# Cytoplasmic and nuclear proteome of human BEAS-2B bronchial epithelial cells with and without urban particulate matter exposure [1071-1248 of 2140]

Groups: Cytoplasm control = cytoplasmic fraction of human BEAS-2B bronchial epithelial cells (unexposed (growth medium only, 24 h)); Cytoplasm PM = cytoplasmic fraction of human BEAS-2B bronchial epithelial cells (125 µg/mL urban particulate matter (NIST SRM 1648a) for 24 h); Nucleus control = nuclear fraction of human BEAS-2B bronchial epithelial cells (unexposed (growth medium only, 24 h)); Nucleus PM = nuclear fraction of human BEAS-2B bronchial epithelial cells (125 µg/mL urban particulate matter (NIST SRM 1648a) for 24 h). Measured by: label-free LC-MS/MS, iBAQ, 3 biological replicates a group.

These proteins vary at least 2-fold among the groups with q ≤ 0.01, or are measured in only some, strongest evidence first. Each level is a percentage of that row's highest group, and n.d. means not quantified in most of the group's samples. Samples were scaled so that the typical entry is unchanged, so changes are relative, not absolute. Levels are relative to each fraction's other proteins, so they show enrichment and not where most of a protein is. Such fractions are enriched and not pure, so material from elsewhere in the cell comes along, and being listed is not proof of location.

• NQO1, NAD(P)H dehydrogenase [quinone] 1; Cytoplasm control = 91, Cytoplasm PM = 100, Nucleus control = 11, Nucleus PM = 27
• VAMP7, Vesicle-associated membrane protein 7; Cytoplasm control = 100, Cytoplasm PM = 93, Nucleus control = 33, Nucleus PM = 20
• ZNF598, E3 ubiquitin-protein ligase ZNF598; Cytoplasm control = 25, Cytoplasm PM = 14, Nucleus control = 99, Nucleus PM = 100
• ECPAS, Proteasome adapter and scaffold protein ECM29; Cytoplasm control = 100, Cytoplasm PM = 92, Nucleus control = 17, Nucleus PM = 28
• PSMB9, Proteasome subunit beta type-9; Cytoplasm control = 95, Cytoplasm PM = 100, Nucleus control = 14, Nucleus PM = 20
• SNIP1, Smad nuclear-interacting protein 1; Cytoplasm control = 12, Cytoplasm PM = 13, Nucleus control = 87, Nucleus PM = 100
• FADS1, Acyl-CoA (8-3)-desaturase; Cytoplasm control = 100, Cytoplasm PM = 12, Nucleus control = 41, Nucleus PM = 23
• ATP5MF, ATP synthase F(0) complex subunit f, mitochondrial; Cytoplasm control = 89, Cytoplasm PM = 100, Nucleus control = 33, Nucleus PM = 29
• IL18, Interleukin-18; Cytoplasm control = 100, Cytoplasm PM = 68, Nucleus control = n.d., Nucleus PM = 16
• RETSAT, All-trans-retinol 13,14-reductase; Cytoplasm control = 47, Cytoplasm PM = 100, Nucleus control = 13, Nucleus PM = n.d.
• CEP41, Centrosomal protein of 41 kDa; Cytoplasm control = 12, Cytoplasm PM = 21, Nucleus control = 100, Nucleus PM = 81
• SHPRH, E3 ubiquitin-protein ligase SHPRH; Cytoplasm control = 83, Cytoplasm PM = 100, Nucleus control = 30, Nucleus PM = 9
• HDLBP, Vigilin; Cytoplasm control = 39, Cytoplasm PM = 34, Nucleus control = 100, Nucleus PM = 90
• SPATS2L, SPATS2-like protein; Cytoplasm control = 23, Cytoplasm PM = 16, Nucleus control = 100, Nucleus PM = 65
• CYP51A1, Lanosterol 14-alpha demethylase; Cytoplasm control = 100, Cytoplasm PM = 97, Nucleus control = 25, Nucleus PM = 36
• SERINC1, Serine incorporator 1; Cytoplasm control = 100, Cytoplasm PM = 99, Nucleus control = n.d., Nucleus PM = 15
• CYFIP2, Cytoplasmic FMR1-interacting protein 2; Cytoplasm control = 22, Cytoplasm PM = 24, Nucleus control = 100, Nucleus PM = 89
• OPA1, Dynamin-like GTPase OPA1, mitochondrial; Cytoplasm control = 100, Cytoplasm PM = 73, Nucleus control = n.d., Nucleus PM = 13
• TAF7, Transcription initiation factor TFIID subunit 7; Cytoplasm control = 18, Cytoplasm PM = n.d., Nucleus control = 90, Nucleus PM = 100
• SORT1, Sortilin; Cytoplasm control = 100, Cytoplasm PM = 45, Nucleus control = 15, Nucleus PM = 13
• PRDX4, Peroxiredoxin-4; Cytoplasm control = 45, Cytoplasm PM = 100, Nucleus control = n.d., Nucleus PM = 16
• ATP5F1A, ATP synthase F(1) complex subunit alpha, mitochondrial; Cytoplasm control = 100, Cytoplasm PM = 96, Nucleus control = 36, Nucleus PM = 38
• FAM114A1, Protein NOXP20; Cytoplasm control = 87, Cytoplasm PM = 100, Nucleus control = n.d., Nucleus PM = 17
• SLC38A5, Sodium-coupled neutral amino acid transporter 5; Cytoplasm control = 80, Cytoplasm PM = 100, Nucleus control = 16, Nucleus PM = n.d.
• GOLPH3L, Golgi phosphoprotein 3-like; Cytoplasm control = 17, Cytoplasm PM = 100, Nucleus control = n.d., Nucleus PM = n.d.
• PSMF1, Proteasome inhibitor PI31 subunit; Cytoplasm control = 86, Cytoplasm PM = 100, Nucleus control = 28, Nucleus PM = 25
• NELFB, Negative elongation factor B; Cytoplasm control = 25, Cytoplasm PM = 26, Nucleus control = 88, Nucleus PM = 100
• DNAJC2, DnaJ homolog subfamily C member 2; Cytoplasm control = 17, Cytoplasm PM = 50, Nucleus control = 89, Nucleus PM = 100
• STOML2, Stomatin-like protein 2, mitochondrial; Cytoplasm control = 86, Cytoplasm PM = 100, Nucleus control = 30, Nucleus PM = 33
• MTHFD2, Bifunctional methylenetetrahydrofolate dehydrogenase/cyclohydrolase, mitochondrial; Cytoplasm control = 30, Cytoplasm PM = 100, Nucleus control = 11, Nucleus PM = 38
• ESYT1, Extended synaptotagmin-1; Cytoplasm control = 100, Cytoplasm PM = 87, Nucleus control = 29, Nucleus PM = 34
• ERH, Enhancer of rudimentary homolog; Cytoplasm control = 13, Cytoplasm PM = 19, Nucleus control = 65, Nucleus PM = 100
• GSK3A, Glycogen synthase kinase-3 alpha; Cytoplasm control = 27, Cytoplasm PM = 15, Nucleus control = 100, Nucleus PM = 94
• GSK3B, Glycogen synthase kinase-3 beta; Cytoplasm control = 19, Cytoplasm PM = 23, Nucleus control = 94, Nucleus PM = 100
• CKAP5, Cytoskeleton-associated protein 5; Cytoplasm control = 31, Cytoplasm PM = 27, Nucleus control = 84, Nucleus PM = 100
• SFN, 14-3-3 protein sigma; Cytoplasm control = 78, Cytoplasm PM = 100, Nucleus control = 24, Nucleus PM = 22
• EXOC7, Exocyst complex component 7; Cytoplasm control = 20, Cytoplasm PM = 17, Nucleus control = 95, Nucleus PM = 100
• SLC26A2, Sulfate transporter; Cytoplasm control = 100, Cytoplasm PM = 58, Nucleus control = 14, Nucleus PM = n.d.
• XPO4, Exportin-4; Cytoplasm control = 19, Cytoplasm PM = 32, Nucleus control = 100, Nucleus PM = 84
• TNKS1BP1, 182 kDa tankyrase-1-binding protein; Cytoplasm control = 20, Cytoplasm PM = 21, Nucleus control = 100, Nucleus PM = 64
• FAF2, FAS-associated factor 2; Cytoplasm control = 94, Cytoplasm PM = 100, Nucleus control = 22, Nucleus PM = 30
• TMED9, Transmembrane emp24 domain-containing protein 9; Cytoplasm control = 97, Cytoplasm PM = 100, Nucleus control = 37, Nucleus PM = 29
• TTI1, TELO2-interacting protein 1 homolog; Cytoplasm control = 100, Cytoplasm PM = 87, Nucleus control = 14, Nucleus PM = 23
• ETF1, Eukaryotic peptide chain release factor subunit 1; Cytoplasm control = 36, Cytoplasm PM = 29, Nucleus control = 93, Nucleus PM = 100
• AKT1S1, Proline-rich AKT1 substrate 1; Cytoplasm control = 67, Cytoplasm PM = 100, Nucleus control = n.d., Nucleus PM = 18
• DARS2, Aspartate--tRNA ligase, mitochondrial; Cytoplasm control = 23, Cytoplasm PM = 22, Nucleus control = 59, Nucleus PM = 100
• AHDC1, Transcription factor Gibbin; Cytoplasm control = n.d., Cytoplasm PM = n.d., Nucleus control = 100, Nucleus PM = 13
• ZWILCH, Protein zwilch homolog; Cytoplasm control = 100, Cytoplasm PM = 75, Nucleus control = 15, Nucleus PM = 10
• ARRB2, Beta-arrestin-2; Cytoplasm control = n.d., Cytoplasm PM = 15, Nucleus control = 100, Nucleus PM = 87
• ZNF593, Zinc finger protein 593; Cytoplasm control = 17, Cytoplasm PM = n.d., Nucleus control = 100, Nucleus PM = n.d.
• SCAMP3, Secretory carrier-associated membrane protein 3; Cytoplasm control = 100, Cytoplasm PM = 86, Nucleus control = 18, Nucleus PM = 17
• PPP1CC, Serine/threonine-protein phosphatase PP1-gamma catalytic subunit; Cytoplasm control = 26, Cytoplasm PM = 28, Nucleus control = 80, Nucleus PM = 100
• ELP1, Elongator complex protein 1; Cytoplasm control = 63, Cytoplasm PM = 100, Nucleus control = n.d., Nucleus PM = 13
• NUP50, Nuclear pore complex protein Nup50; Cytoplasm control = 21, Cytoplasm PM = 10, Nucleus control = 100, Nucleus PM = 94
• NCBP1, Nuclear cap-binding protein subunit 1; Cytoplasm control = 27, Cytoplasm PM = 27, Nucleus control = 95, Nucleus PM = 100
• DLAT, Dihydrolipoyllysine-residue acetyltransferase component of pyruvate dehydrogenase complex, mitochondrial; Cytoplasm control = 82, Cytoplasm PM = 100, Nucleus control = 25, Nucleus PM = 36
• LACTB, Serine beta-lactamase-like protein LACTB, mitochondrial; Cytoplasm control = 49, Cytoplasm PM = 21, Nucleus control = 86, Nucleus PM = 100
• QDPR, Dihydropteridine reductase; Cytoplasm control = 82, Cytoplasm PM = 100, Nucleus control = n.d., Nucleus PM = 19
• SEC24A, Protein transport protein Sec24A; Cytoplasm control = 83, Cytoplasm PM = 100, Nucleus control = 12, Nucleus PM = 30
• MAVS, Mitochondrial antiviral-signaling protein; Cytoplasm control = 100, Cytoplasm PM = 97, Nucleus control = 16, Nucleus PM = 17
• CAST, Calpastatin; Cytoplasm control = 22, Cytoplasm PM = 27, Nucleus control = 100, Nucleus PM = 71
• TANC2, Protein TANC2; Cytoplasm control = 17, Cytoplasm PM = 19, Nucleus control = 100, Nucleus PM = 97
• CAMK2D, Calcium/calmodulin-dependent protein kinase type II subunit delta; Cytoplasm control = 25, Cytoplasm PM = 24, Nucleus control = 80, Nucleus PM = 100
• PBK, Lymphokine-activated killer T-cell-originated protein kinase; Cytoplasm control = 100, Cytoplasm PM = 86, Nucleus control = 17, Nucleus PM = 14
• GET4, Golgi to ER traffic protein 4 homolog; Cytoplasm control = 89, Cytoplasm PM = 100, Nucleus control = 21, Nucleus PM = 52
• RNGTT, mRNA-capping enzyme; Cytoplasm control = 8, Cytoplasm PM = 19, Nucleus control = 76, Nucleus PM = 100
• VKORC1L1, Vitamin K epoxide reductase complex subunit 1-like protein 1; Cytoplasm control = 100, Cytoplasm PM = 89, Nucleus control = 18, Nucleus PM = 20
• OGFR, Opioid growth factor receptor; Cytoplasm control = 83, Cytoplasm PM = 100, Nucleus control = 13, Nucleus PM = 21
• RCN1, Reticulocalbin-1; Cytoplasm control = 83, Cytoplasm PM = 100, Nucleus control = 25, Nucleus PM = 30
• H4C1, Histone H4; Cytoplasm control = 27, Cytoplasm PM = 20, Nucleus control = 79, Nucleus PM = 100
• NOTCH2, Neurogenic locus notch homolog protein 2; Cytoplasm control = 34, Cytoplasm PM = 15, Nucleus control = 96, Nucleus PM = 100
• RPS17, Small ribosomal subunit protein eS17; Cytoplasm control = 100, Cytoplasm PM = 91, Nucleus control = 37, Nucleus PM = 30
• VTA1, Vacuolar protein sorting-associated protein VTA1 homolog; Cytoplasm control = 100, Cytoplasm PM = 85, Nucleus control = 28, Nucleus PM = 79
• TATDN1, Deoxyribonuclease TATDN1; Cytoplasm control = 55, Cytoplasm PM = 100, Nucleus control = n.d., Nucleus PM = 10
• MRPS22, Small ribosomal subunit protein mS22; Cytoplasm control = 75, Cytoplasm PM = 100, Nucleus control = 28, Nucleus PM = 22
• HSPH1, Heat shock protein 105 kDa; Cytoplasm control = 86, Cytoplasm PM = 100, Nucleus control = 33, Nucleus PM = 45
• CSDE1, Cold shock domain-containing protein E1; Cytoplasm control = 40, Cytoplasm PM = 31, Nucleus control = 100, Nucleus PM = 69
• STIP1, Stress-induced-phosphoprotein 1; Cytoplasm control = 79, Cytoplasm PM = 100, Nucleus control = 30, Nucleus PM = 32
• SARS1, Serine--tRNA ligase, cytoplasmic; Cytoplasm control = 28, Cytoplasm PM = 52, Nucleus control = 56, Nucleus PM = 100
• SEC16A, Protein transport protein Sec16A; Cytoplasm control = 100, Cytoplasm PM = 70, Nucleus control = 16, Nucleus PM = 17
• QARS1, Glutamine--tRNA ligase; Cytoplasm control = 100, Cytoplasm PM = 95, Nucleus control = 29, Nucleus PM = 27
• PPP4R3A, Serine/threonine-protein phosphatase 4 regulatory subunit 3A; Cytoplasm control = 95, Cytoplasm PM = 100, Nucleus control = 59, Nucleus PM = 11
• COTL1, Coactosin-like protein; Cytoplasm control = 80, Cytoplasm PM = 100, Nucleus control = 19, Nucleus PM = 30
• ARL8B, ADP-ribosylation factor-like protein 8B; Cytoplasm control = 89, Cytoplasm PM = 100, Nucleus control = 12, Nucleus PM = 21
• RAD23A, UV excision repair protein RAD23 homolog A; Cytoplasm control = 83, Cytoplasm PM = 100, Nucleus control = 15, Nucleus PM = 18
• RBM22, Pre-mRNA-splicing factor RBM22; Cytoplasm control = 20, Cytoplasm PM = 22, Nucleus control = 53, Nucleus PM = 100
• ACO1, Cytoplasmic aconitate hydratase; Cytoplasm control = 96, Cytoplasm PM = 100, Nucleus control = 13, Nucleus PM = 49
• RHOA, Transforming protein RhoA; Cytoplasm control = 100, Cytoplasm PM = 96, Nucleus control = 25, Nucleus PM = 27
• FKBP4, Peptidyl-prolyl cis-trans isomerase FKBP4; Cytoplasm control = 88, Cytoplasm PM = 100, Nucleus control = 32, Nucleus PM = 46
• PLOD3, Multifunctional procollagen lysine hydroxylase and glycosyltransferase LH3; Cytoplasm control = 27, Cytoplasm PM = 29, Nucleus control = 74, Nucleus PM = 100
• WARS1, Tryptophan--tRNA ligase, cytoplasmic; Cytoplasm control = 65, Cytoplasm PM = 100, Nucleus control = 21, Nucleus PM = 42
• SRSF5, Serine/arginine-rich splicing factor 5; Cytoplasm control = 20, Cytoplasm PM = 22, Nucleus control = 100, Nucleus PM = 86
• PCNA, Proliferating cell nuclear antigen; Cytoplasm control = 97, Cytoplasm PM = 100, Nucleus control = 49, Nucleus PM = 32
• DHCR7, 7-dehydrocholesterol reductase; Cytoplasm control = 76, Cytoplasm PM = 100, Nucleus control = 32, Nucleus PM = 24
• VDAC1, Non-selective voltage-gated ion channel VDAC1; Cytoplasm control = 87, Cytoplasm PM = 100, Nucleus control = 36, Nucleus PM = 27
• ACAT1, Acetyl-CoA acetyltransferase, mitochondrial; Cytoplasm control = 88, Cytoplasm PM = 100, Nucleus control = 24, Nucleus PM = 44
• EPB41L1, Band 4.1-like protein 1; Cytoplasm control = 100, Cytoplasm PM = 76, Nucleus control = 21, Nucleus PM = 16
• GDI1, Rab GDP dissociation inhibitor alpha; Cytoplasm control = 96, Cytoplasm PM = 100, Nucleus control = 30, Nucleus PM = 43
• MCM5, DNA replication licensing factor MCM5; Cytoplasm control = 30, Cytoplasm PM = 29, Nucleus control = 100, Nucleus PM = 59
• ATP6V1D, V-type proton ATPase subunit D; Cytoplasm control = 100, Cytoplasm PM = 87, Nucleus control = n.d., Nucleus PM = 22
• SDCBP, Syntenin-1; Cytoplasm control = 95, Cytoplasm PM = 100, Nucleus control = 22, Nucleus PM = 24
• Q6ZSR9, Uncharacterized protein FLJ45252; Cytoplasm control = 19, Cytoplasm PM = 15, Nucleus control = 98, Nucleus PM = 100
• GNA13, Guanine nucleotide-binding protein subunit alpha-13; Cytoplasm control = 100, Cytoplasm PM = 81, Nucleus control = 27, Nucleus PM = 27
• AFAP1, Actin filament-associated protein 1; Cytoplasm control = 15, Cytoplasm PM = 16, Nucleus control = 100, Nucleus PM = 45
• OTUD4, OTU domain-containing protein 4; Cytoplasm control = 28, Cytoplasm PM = 11, Nucleus control = 100, Nucleus PM = 92
• AGFG1, Arf-GAP domain and FG repeat-containing protein 1; Cytoplasm control = 18, Cytoplasm PM = 19, Nucleus control = 67, Nucleus PM = 100
• TMEM165, Putative divalent cation/proton antiporter TMEM165; Cytoplasm control = 100, Cytoplasm PM = 62, Nucleus control = 13, Nucleus PM = 18
• HIRIP3, HIRA-interacting protein 3; Cytoplasm control = 35, Cytoplasm PM = 10, Nucleus control = 100, Nucleus PM = 25
• SFXN3, Sideroflexin-3; Cytoplasm control = 97, Cytoplasm PM = 100, Nucleus control = 25, Nucleus PM = n.d.
• RSU1, Ras suppressor protein 1; Cytoplasm control = 75, Cytoplasm PM = 100, Nucleus control = 15, Nucleus PM = 23
• DFFA, DNA fragmentation factor subunit alpha; Cytoplasm control = 79, Cytoplasm PM = 100, Nucleus control = 15, Nucleus PM = 19
• POLR2G, DNA-directed RNA polymerase II subunit RPB7; Cytoplasm control = n.d., Cytoplasm PM = 21, Nucleus control = 100, Nucleus PM = 81
• KARS1, Lysine--tRNA ligase; Cytoplasm control = 100, Cytoplasm PM = 98, Nucleus control = 30, Nucleus PM = 41
• ERP29, Endoplasmic reticulum resident protein 29; Cytoplasm control = 100, Cytoplasm PM = 96, Nucleus control = n.d., Nucleus PM = 17
• SHC1, SHC-transforming protein 1; Cytoplasm control = 100, Cytoplasm PM = 76, Nucleus control = 28, Nucleus PM = 17
• FXR2, RNA-binding protein FXR2; Cytoplasm control = 23, Cytoplasm PM = 31, Nucleus control = 100, Nucleus PM = 100
• CHMP7, Charged multivesicular body protein 7; Cytoplasm control = 100, Cytoplasm PM = 69, Nucleus control = 12, Nucleus PM = 16
• DIP2B, Disco-interacting protein 2 homolog B; Cytoplasm control = 25, Cytoplasm PM = 25, Nucleus control = 68, Nucleus PM = 100
• TUFM, Elongation factor Tu, mitochondrial; Cytoplasm control = 92, Cytoplasm PM = 100, Nucleus control = 36, Nucleus PM = 42
• LGALS1, Galectin-1; Cytoplasm control = 100, Cytoplasm PM = 92, Nucleus control = 14, Nucleus PM = 27
• PSMA6, Proteasome subunit alpha type-6; Cytoplasm control = 94, Cytoplasm PM = 100, Nucleus control = 32, Nucleus PM = 32
• SRSF2, Serine/arginine-rich splicing factor 2; Cytoplasm control = 21, Cytoplasm PM = 24, Nucleus control = 100, Nucleus PM = 59
• VPS36, Vacuolar protein-sorting-associated protein 36; Cytoplasm control = 17, Cytoplasm PM = 26, Nucleus control = 100, Nucleus PM = 65
• CFAP20, Cilia- and flagella-associated protein 20; Cytoplasm control = 21, Cytoplasm PM = 27, Nucleus control = 82, Nucleus PM = 100
• CLASP1, CLIP-associating protein 1; Cytoplasm control = 29, Cytoplasm PM = 27, Nucleus control = 100, Nucleus PM = 78
• G3BP1, Ras GTPase-activating protein-binding protein 1; Cytoplasm control = 32, Cytoplasm PM = 32, Nucleus control = 100, Nucleus PM = 69
• G3BP2, Ras GTPase-activating protein-binding protein 2; Cytoplasm control = 28, Cytoplasm PM = 27, Nucleus control = 100, Nucleus PM = 58
• POLR2B, DNA-directed RNA polymerase II subunit RPB2; Cytoplasm control = 26, Cytoplasm PM = 22, Nucleus control = 100, Nucleus PM = 97
• PSMA4, Proteasome subunit alpha type-4; Cytoplasm control = 74, Cytoplasm PM = 100, Nucleus control = 16, Nucleus PM = 29
• RRAS, Ras-related protein R-Ras; Cytoplasm control = 70, Cytoplasm PM = 100, Nucleus control = 71, Nucleus PM = 15
• OGDH, 2-oxoglutarate dehydrogenase complex component E1; Cytoplasm control = 84, Cytoplasm PM = 100, Nucleus control = 26, Nucleus PM = 54
• PSMB6, Proteasome subunit beta type-6; Cytoplasm control = 78, Cytoplasm PM = 100, Nucleus control = 35, Nucleus PM = 28
• CDC42EP4, Cdc42 effector protein 4; Cytoplasm control = 24, Cytoplasm PM = 36, Nucleus control = 100, Nucleus PM = 92
• CWC22, Pre-mRNA-splicing factor CWC22 homolog; Cytoplasm control = 13, Cytoplasm PM = 13, Nucleus control = 100, Nucleus PM = 64
• PSMA5, Proteasome subunit alpha type-5; Cytoplasm control = 93, Cytoplasm PM = 100, Nucleus control = 35, Nucleus PM = 35
• VPS4B, Vacuolar protein sorting-associated protein 4B; Cytoplasm control = 100, Cytoplasm PM = 84, Nucleus control = 23, Nucleus PM = 28
• GTF2E1, General transcription factor IIE subunit 1; Cytoplasm control = 13, Cytoplasm PM = 22, Nucleus control = 73, Nucleus PM = 100
• TKT, Transketolase; Cytoplasm control = 80, Cytoplasm PM = 100, Nucleus control = 36, Nucleus PM = 43
• DSG2, Desmoglein-2; Cytoplasm control = 16, Cytoplasm PM = 14, Nucleus control = 16, Nucleus PM = 100
• SNX5, Sorting nexin-5; Cytoplasm control = 97, Cytoplasm PM = 100, Nucleus control = 22, Nucleus PM = 42
• CDC20, Cell division cycle protein 20 homolog; Cytoplasm control = 15, Cytoplasm PM = 12, Nucleus control = 100, Nucleus PM = 48
• SUB1, Activated RNA polymerase II transcriptional coactivator p15; Cytoplasm control = 86, Cytoplasm PM = 100, Nucleus control = 54, Nucleus PM = 21
• PACSIN2, Protein kinase C and casein kinase substrate in neurons protein 2; Cytoplasm control = 32, Cytoplasm PM = 33, Nucleus control = 100, Nucleus PM = 99
• SNX1, Sorting nexin-1; Cytoplasm control = 100, Cytoplasm PM = 91, Nucleus control = 22, Nucleus PM = 27
• RPS27, Small ribosomal subunit protein eS27; Cytoplasm control = 100, Cytoplasm PM = 96, Nucleus control = 17, Nucleus PM = 43
• MMUT, Methylmalonyl-CoA mutase, mitochondrial; Cytoplasm control = 99, Cytoplasm PM = 100, Nucleus control = 13, Nucleus PM = 24
• CDC37, Hsp90 co-chaperone Cdc37; Cytoplasm control = 93, Cytoplasm PM = 100, Nucleus control = 32, Nucleus PM = 30
• ABI2, Abl interactor 2; Cytoplasm control = 22, Cytoplasm PM = 21, Nucleus control = 100, Nucleus PM = 77
• CHID1, Chitinase domain-containing protein 1; Cytoplasm control = 20, Cytoplasm PM = 33, Nucleus control = 81, Nucleus PM = 100
• NELFA, Negative elongation factor A; Cytoplasm control = 26, Cytoplasm PM = 22, Nucleus control = 100, Nucleus PM = 79
• GOLPH3, Golgi phosphoprotein 3; Cytoplasm control = 100, Cytoplasm PM = 91, Nucleus control = 28, Nucleus PM = 25
• NUP155, Nuclear pore complex protein Nup155; Cytoplasm control = 43, Cytoplasm PM = 27, Nucleus control = 100, Nucleus PM = 92
• ARPC4, Actin-related protein 2/3 complex subunit 4; Cytoplasm control = 28, Cytoplasm PM = 28, Nucleus control = 67, Nucleus PM = 100
• CPOX, Oxygen-dependent coproporphyrinogen-III oxidase, mitochondrial; Cytoplasm control = 92, Cytoplasm PM = 100, Nucleus control = 28, Nucleus PM = 28
• SQLE, Squalene monooxygenase; Cytoplasm control = 74, Cytoplasm PM = 100, Nucleus control = 20, Nucleus PM = 14
• RNH1, Ribonuclease inhibitor; Cytoplasm control = 87, Cytoplasm PM = 100, Nucleus control = 32, Nucleus PM = 48
• RDH11, Retinol dehydrogenase 11; Cytoplasm control = 93, Cytoplasm PM = 100, Nucleus control = 16, Nucleus PM = 31
• LAMC2, Laminin subunit gamma-2; Cytoplasm control = n.d., Cytoplasm PM = 11, Nucleus control = n.d., Nucleus PM = 100
• HMGB3, High mobility group protein B3; Cytoplasm control = 29, Cytoplasm PM = 26, Nucleus control = 99, Nucleus PM = 100
• PON2, Serum paraoxonase/arylesterase 2; Cytoplasm control = 100, Cytoplasm PM = 59, Nucleus control = 21, Nucleus PM = 18
• LRCH3, DISP complex protein LRCH3; Cytoplasm control = 11, Cytoplasm PM = n.d., Nucleus control = n.d., Nucleus PM = 100
• CHMP4B, Charged multivesicular body protein 4b; Cytoplasm control = 88, Cytoplasm PM = 100, Nucleus control = 23, Nucleus PM = 24
• PRRC2B, Protein PRRC2B; Cytoplasm control = 20, Cytoplasm PM = 16, Nucleus control = 100, Nucleus PM = 47
• RCN2, Reticulocalbin-2; Cytoplasm control = 100, Cytoplasm PM = 100, Nucleus control = 24, Nucleus PM = 38
• EPS15, Epidermal growth factor receptor substrate 15; Cytoplasm control = 100, Cytoplasm PM = 97, Nucleus control = 17, Nucleus PM = 27
• LSM14A, Protein LSM14 homolog A; Cytoplasm control = 39, Cytoplasm PM = 34, Nucleus control = 100, Nucleus PM = 20
• RPS24, Small ribosomal subunit protein eS24; Cytoplasm control = 100, Cytoplasm PM = 87, Nucleus control = 52, Nucleus PM = 31
• BOP1, Ribosome biogenesis protein BOP1; Cytoplasm control = 12, Cytoplasm PM = 12, Nucleus control = 100, Nucleus PM = 77
• BRD2, Bromodomain-containing protein 2; Cytoplasm control = 25, Cytoplasm PM = 24, Nucleus control = 100, Nucleus PM = 40
• S100A13, Protein S100-A13; Cytoplasm control = 64, Cytoplasm PM = 100, Nucleus control = 43, Nucleus PM = 24
• RAB5A, Ras-related protein Rab-5A; Cytoplasm control = 100, Cytoplasm PM = 94, Nucleus control = n.d., Nucleus PM = 21
• NUP85, Nuclear pore complex protein Nup85; Cytoplasm control = 24, Cytoplasm PM = 22, Nucleus control = 100, Nucleus PM = 78
• NAP1L4, Nucleosome assembly protein 1-like 4; Cytoplasm control = 100, Cytoplasm PM = 94, Nucleus control = 35, Nucleus PM = 42
• TBRG4, FAST kinase domain-containing protein 4; Cytoplasm control = 84, Cytoplasm PM = 100, Nucleus control = 19, Nucleus PM = 25
• DHX36, ATP-dependent DNA/RNA helicase DHX36; Cytoplasm control = 33, Cytoplasm PM = 17, Nucleus control = 94, Nucleus PM = 100
• EXOC6, Exocyst complex component 6; Cytoplasm control = 15, Cytoplasm PM = 23, Nucleus control = 33, Nucleus PM = 100
• SSBP1, Single-stranded DNA-binding protein, mitochondrial; Cytoplasm control = 33, Cytoplasm PM = 42, Nucleus control = 97, Nucleus PM = 100
• GNAS, Guanine nucleotide-binding protein G(s) subunit alpha isoforms XLas; Cytoplasm control = 58, Cytoplasm PM = 76, Nucleus control = 100, Nucleus PM = 28